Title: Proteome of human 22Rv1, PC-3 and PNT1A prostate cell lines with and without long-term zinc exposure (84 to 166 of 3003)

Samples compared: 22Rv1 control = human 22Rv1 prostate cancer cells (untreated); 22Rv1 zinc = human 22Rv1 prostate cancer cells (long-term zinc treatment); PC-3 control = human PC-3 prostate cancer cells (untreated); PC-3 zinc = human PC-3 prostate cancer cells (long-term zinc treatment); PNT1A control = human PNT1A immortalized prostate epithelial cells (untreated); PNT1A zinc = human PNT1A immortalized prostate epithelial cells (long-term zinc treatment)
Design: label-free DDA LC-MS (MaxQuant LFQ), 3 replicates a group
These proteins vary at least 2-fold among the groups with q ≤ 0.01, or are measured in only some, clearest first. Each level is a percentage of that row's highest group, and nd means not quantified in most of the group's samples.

ASS1 — 22Rv1 control = <1, 22Rv1 zinc = 67, PC-3 control = <1, PC-3 zinc = 100, PNT1A control = 24, PNT1A zinc = 7
HSD17B11 — 22Rv1 control = 59, 22Rv1 zinc = 100, PC-3 control = 8, PC-3 zinc = 2, PNT1A control = 9, PNT1A zinc = 10
PAPSS2 — 22Rv1 control = 1, 22Rv1 zinc = nd, PC-3 control = 23, PC-3 zinc = 26, PNT1A control = 27, PNT1A zinc = 100
STXBP2 — 22Rv1 control = 43, 22Rv1 zinc = 27, PC-3 control = 100, PC-3 zinc = 95, PNT1A control = 5, PNT1A zinc = 1
LAD1 — 22Rv1 control = 19, 22Rv1 zinc = 5, PC-3 control = 1, PC-3 zinc = 100, PNT1A control = nd, PNT1A zinc = nd
MX1 — 22Rv1 control = <1, 22Rv1 zinc = <1, PC-3 control = 2, PC-3 zinc = 63, PNT1A control = 100, PNT1A zinc = 9
RNF213 — 22Rv1 control = 2, 22Rv1 zinc = 1, PC-3 control = 87, PC-3 zinc = 17, PNT1A control = 64, PNT1A zinc = 100
PLCXD3 — 22Rv1 control = <1, 22Rv1 zinc = 100, PC-3 control = 46, PC-3 zinc = 51, PNT1A control = 68, PNT1A zinc = nd
EPB41L2 — 22Rv1 control = 2, 22Rv1 zinc = 1, PC-3 control = 38, PC-3 zinc = 45, PNT1A control = 100, PNT1A zinc = 59
COL6A1 — 22Rv1 control = 2, 22Rv1 zinc = 2, PC-3 control = 100, PC-3 zinc = 13, PNT1A control = <1, PNT1A zinc = <1
CNN3 — 22Rv1 control = 18, 22Rv1 zinc = 3, PC-3 control = 33, PC-3 zinc = 60, PNT1A control = 100, PNT1A zinc = 94
FLNA — 22Rv1 control = 6, 22Rv1 zinc = 6, PC-3 control = 100, PC-3 zinc = 85, PNT1A control = 58, PNT1A zinc = 52
LXN — 22Rv1 control = 2, 22Rv1 zinc = nd, PC-3 control = 10, PC-3 zinc = 100, PNT1A control = 1, PNT1A zinc = <1
ALDH1L2 — 22Rv1 control = 100, 22Rv1 zinc = 84, PC-3 control = nd, PC-3 zinc = <1, PNT1A control = <1, PNT1A zinc = nd
DYSF — 22Rv1 control = nd, 22Rv1 zinc = 1, PC-3 control = 100, PC-3 zinc = 16, PNT1A control = nd, PNT1A zinc = 2
MANF — 22Rv1 control = 100, 22Rv1 zinc = 71, PC-3 control = 43, PC-3 zinc = 23, PNT1A control = 6, PNT1A zinc = 9
PLOD2 — 22Rv1 control = 2, 22Rv1 zinc = 7, PC-3 control = 24, PC-3 zinc = 46, PNT1A control = 91, PNT1A zinc = 100
SERPINH1 — 22Rv1 control = 8, 22Rv1 zinc = 9, PC-3 control = 25, PC-3 zinc = 29, PNT1A control = 100, PNT1A zinc = 66
SHTN1 — 22Rv1 control = 100, 22Rv1 zinc = 55, PC-3 control = 12, PC-3 zinc = 20, PNT1A control = nd, PNT1A zinc = 1
AHNAK — 22Rv1 control = 11, 22Rv1 zinc = 8, PC-3 control = 100, PC-3 zinc = 69, PNT1A control = 89, PNT1A zinc = 74
HMGCS1 — 22Rv1 control = 65, 22Rv1 zinc = 87, PC-3 control = 2, PC-3 zinc = 1, PNT1A control = 100, PNT1A zinc = 50
COL6A2 — 22Rv1 control = nd, 22Rv1 zinc = <1, PC-3 control = 100, PC-3 zinc = 7, PNT1A control = nd, PNT1A zinc = 1
DPYSL3 — 22Rv1 control = 9, 22Rv1 zinc = 7, PC-3 control = 8, PC-3 zinc = 4, PNT1A control = 100, PNT1A zinc = 30
AGR2 — 22Rv1 control = <1, 22Rv1 zinc = nd, PC-3 control = 33, PC-3 zinc = 100, PNT1A control = nd, PNT1A zinc = nd
TRIO — 22Rv1 control = 3, 22Rv1 zinc = 2, PC-3 control = 39, PC-3 zinc = 42, PNT1A control = 100, PNT1A zinc = 84
PKP3 — 22Rv1 control = 83, 22Rv1 zinc = 92, PC-3 control = 24, PC-3 zinc = 100, PNT1A control = 8, PNT1A zinc = 5
PLEC — 22Rv1 control = 8, 22Rv1 zinc = 7, PC-3 control = 100, PC-3 zinc = 75, PNT1A control = 23, PNT1A zinc = 13
HSD17B8 — 22Rv1 control = 100, 22Rv1 zinc = 83, PC-3 control = 1, PC-3 zinc = 28, PNT1A control = 9, PNT1A zinc = 4
PML — 22Rv1 control = 3, 22Rv1 zinc = 3, PC-3 control = 39, PC-3 zinc = 18, PNT1A control = 100, PNT1A zinc = 70
G6PD — 22Rv1 control = 7, 22Rv1 zinc = 7, PC-3 control = 63, PC-3 zinc = 41, PNT1A control = 82, PNT1A zinc = 100
ALDH3A2 — 22Rv1 control = 61, 22Rv1 zinc = 100, PC-3 control = 7, PC-3 zinc = 7, PNT1A control = 10, PNT1A zinc = 9
SLFN11 — 22Rv1 control = nd, 22Rv1 zinc = 2, PC-3 control = 6, PC-3 zinc = 19, PNT1A control = 95, PNT1A zinc = 100
ACY1 — 22Rv1 control = 96, 22Rv1 zinc = 100, PC-3 control = 39, PC-3 zinc = 62, PNT1A control = 2, PNT1A zinc = 6
EPB41L3 — 22Rv1 control = nd, 22Rv1 zinc = <1, PC-3 control = 100, PC-3 zinc = 4, PNT1A control = 5, PNT1A zinc = 3
CHDH — 22Rv1 control = 39, 22Rv1 zinc = 100, PC-3 control = 1, PC-3 zinc = 3, PNT1A control = 2, PNT1A zinc = 2
GSN — 22Rv1 control = 4, 22Rv1 zinc = 3, PC-3 control = 100, PC-3 zinc = 87, PNT1A control = 74, PNT1A zinc = 54
NXN — 22Rv1 control = nd, 22Rv1 zinc = nd, PC-3 control = 2, PC-3 zinc = 6, PNT1A control = 47, PNT1A zinc = 100
SLC30A1 — 22Rv1 control = <1, 22Rv1 zinc = 100, PC-3 control = <1, PC-3 zinc = 9, PNT1A control = 1, PNT1A zinc = 13
USP11 — 22Rv1 control = 6, 22Rv1 zinc = nd, PC-3 control = 29, PC-3 zinc = 3, PNT1A control = 100, PNT1A zinc = 58
CBS — 22Rv1 control = 89, 22Rv1 zinc = 100, PC-3 control = 9, PC-3 zinc = 2, PNT1A control = nd, PNT1A zinc = 1
HNRNPA3 — 22Rv1 control = 12, 22Rv1 zinc = 10, PC-3 control = 70, PC-3 zinc = 55, PNT1A control = 97, PNT1A zinc = 100
PFKFB2 — 22Rv1 control = 95, 22Rv1 zinc = 93, PC-3 control = 100, PC-3 zinc = 63, PNT1A control = 4, PNT1A zinc = 3
CDKN2A — 22Rv1 control = nd, 22Rv1 zinc = nd, PC-3 control = 2, PC-3 zinc = nd, PNT1A control = 72, PNT1A zinc = 100
PXN — 22Rv1 control = 4, 22Rv1 zinc = 4, PC-3 control = 100, PC-3 zinc = 47, PNT1A control = 21, PNT1A zinc = 32
ANXA7 — 22Rv1 control = 15, 22Rv1 zinc = 13, PC-3 control = 71, PC-3 zinc = 100, PNT1A control = 11, PNT1A zinc = 15
MCCC2 — 22Rv1 control = 78, 22Rv1 zinc = 100, PC-3 control = 9, PC-3 zinc = 9, PNT1A control = 16, PNT1A zinc = 17
MAP2 — 22Rv1 control = 100, 22Rv1 zinc = 7, PC-3 control = nd, PC-3 zinc = 13, PNT1A control = 2, PNT1A zinc = 1
LAMB1 — 22Rv1 control = 3, 22Rv1 zinc = 7, PC-3 control = 14, PC-3 zinc = 19, PNT1A control = 100, PNT1A zinc = 60
MRE11 — 22Rv1 control = 4, 22Rv1 zinc = 7, PC-3 control = 32, PC-3 zinc = 38, PNT1A control = 100, PNT1A zinc = 97
CRELD2 — 22Rv1 control = 100, 22Rv1 zinc = 90, PC-3 control = 3, PC-3 zinc = 3, PNT1A control = 2, PNT1A zinc = 6
FAF1 — 22Rv1 control = 71, 22Rv1 zinc = 83, PC-3 control = 3, PC-3 zinc = 5, PNT1A control = 88, PNT1A zinc = 100
MISP — 22Rv1 control = nd, 22Rv1 zinc = nd, PC-3 control = 34, PC-3 zinc = 100, PNT1A control = 7, PNT1A zinc = 2
TAPBP — 22Rv1 control = nd, 22Rv1 zinc = 2, PC-3 control = 16, PC-3 zinc = 25, PNT1A control = 100, PNT1A zinc = 38
CRABP2 — 22Rv1 control = 2, 22Rv1 zinc = 2, PC-3 control = 11, PC-3 zinc = 100, PNT1A control = 41, PNT1A zinc = 2
RAD50 — 22Rv1 control = 3, 22Rv1 zinc = 4, PC-3 control = 13, PC-3 zinc = 25, PNT1A control = 100, PNT1A zinc = 87
CRAT — 22Rv1 control = 93, 22Rv1 zinc = 100, PC-3 control = nd, PC-3 zinc = nd, PNT1A control = 3, PNT1A zinc = 3
MYO1E — 22Rv1 control = 14, 22Rv1 zinc = 23, PC-3 control = 99, PC-3 zinc = 100, PNT1A control = 5, PNT1A zinc = 29
ANLN — 22Rv1 control = <1, 22Rv1 zinc = <1, PC-3 control = <1, PC-3 zinc = 6, PNT1A control = 78, PNT1A zinc = 100
DPP7 — 22Rv1 control = 87, 22Rv1 zinc = 100, PC-3 control = 6, PC-3 zinc = 14, PNT1A control = 19, PNT1A zinc = 1
MYEF2 — 22Rv1 control = 100, 22Rv1 zinc = 67, PC-3 control = 37, PC-3 zinc = 3, PNT1A control = 47, PNT1A zinc = 50
PDS5B — 22Rv1 control = 2, 22Rv1 zinc = <1, PC-3 control = 56, PC-3 zinc = 45, PNT1A control = 100, PNT1A zinc = 74
WFS1 — 22Rv1 control = 4, 22Rv1 zinc = 7, PC-3 control = 65, PC-3 zinc = 100, PNT1A control = 84, PNT1A zinc = 79
CROT — 22Rv1 control = 100, 22Rv1 zinc = 12, PC-3 control = 7, PC-3 zinc = 6, PNT1A control = 1, PNT1A zinc = nd
TRIP6 — 22Rv1 control = 4, 22Rv1 zinc = nd, PC-3 control = 4, PC-3 zinc = 37, PNT1A control = 100, PNT1A zinc = 85
CAP2 — 22Rv1 control = 2, 22Rv1 zinc = 6, PC-3 control = 35, PC-3 zinc = 15, PNT1A control = 90, PNT1A zinc = 100
ERO1A — 22Rv1 control = 6, 22Rv1 zinc = 9, PC-3 control = 29, PC-3 zinc = 100, PNT1A control = 14, PNT1A zinc = 17
IGF2BP1 — 22Rv1 control = 2, 22Rv1 zinc = 11, PC-3 control = nd, PC-3 zinc = nd, PNT1A control = 100, PNT1A zinc = 13
ITGA2 — 22Rv1 control = 8, 22Rv1 zinc = 11, PC-3 control = 82, PC-3 zinc = 100, PNT1A control = 2, PNT1A zinc = 9
IDH1 — 22Rv1 control = 100, 22Rv1 zinc = 89, PC-3 control = 16, PC-3 zinc = 21, PNT1A control = 11, PNT1A zinc = 9
CTSF — 22Rv1 control = 2, 22Rv1 zinc = 100, PC-3 control = nd, PC-3 zinc = nd, PNT1A control = 1, PNT1A zinc = <1
IL18 — 22Rv1 control = nd, 22Rv1 zinc = nd, PC-3 control = 50, PC-3 zinc = 100, PNT1A control = 6, PNT1A zinc = 3
PFKP — 22Rv1 control = 11, 22Rv1 zinc = 11, PC-3 control = 68, PC-3 zinc = 59, PNT1A control = 36, PNT1A zinc = 100
IQSEC2 — 22Rv1 control = 83, 22Rv1 zinc = 100, PC-3 control = 4, PC-3 zinc = 4, PNT1A control = nd, PNT1A zinc = 3
SLC2A1 — 22Rv1 control = 4, 22Rv1 zinc = 100, PC-3 control = 2, PC-3 zinc = 6, PNT1A control = 6, PNT1A zinc = 17
PXMP2 — 22Rv1 control = 100, 22Rv1 zinc = 98, PC-3 control = 6, PC-3 zinc = 5, PNT1A control = 19, PNT1A zinc = 13
ATAD2 — 22Rv1 control = 28, 22Rv1 zinc = 26, PC-3 control = nd, PC-3 zinc = 4, PNT1A control = 100, PNT1A zinc = 65
NR3C1 — 22Rv1 control = nd, 22Rv1 zinc = 5, PC-3 control = 4, PC-3 zinc = 5, PNT1A control = 56, PNT1A zinc = 100
ACTN1 — 22Rv1 control = 9, 22Rv1 zinc = 8, PC-3 control = 88, PC-3 zinc = 100, PNT1A control = 31, PNT1A zinc = 49
SYNE2 — 22Rv1 control = 12, 22Rv1 zinc = 3, PC-3 control = 2, PC-3 zinc = 1, PNT1A control = 100, PNT1A zinc = 93
PKP1 — 22Rv1 control = 4, 22Rv1 zinc = 3, PC-3 control = 100, PC-3 zinc = 12, PNT1A control = nd, PNT1A zinc = 3
MCCC1 — 22Rv1 control = 100, 22Rv1 zinc = 75, PC-3 control = 8, PC-3 zinc = 15, PNT1A control = 6, PNT1A zinc = 13
FANCI — 22Rv1 control = 43, 22Rv1 zinc = 42, PC-3 control = nd, PC-3 zinc = 3, PNT1A control = 86, PNT1A zinc = 100
TAP2 — 22Rv1 control = 2, 22Rv1 zinc = 9, PC-3 control = 11, PC-3 zinc = 41, PNT1A control = 100, PNT1A zinc = 70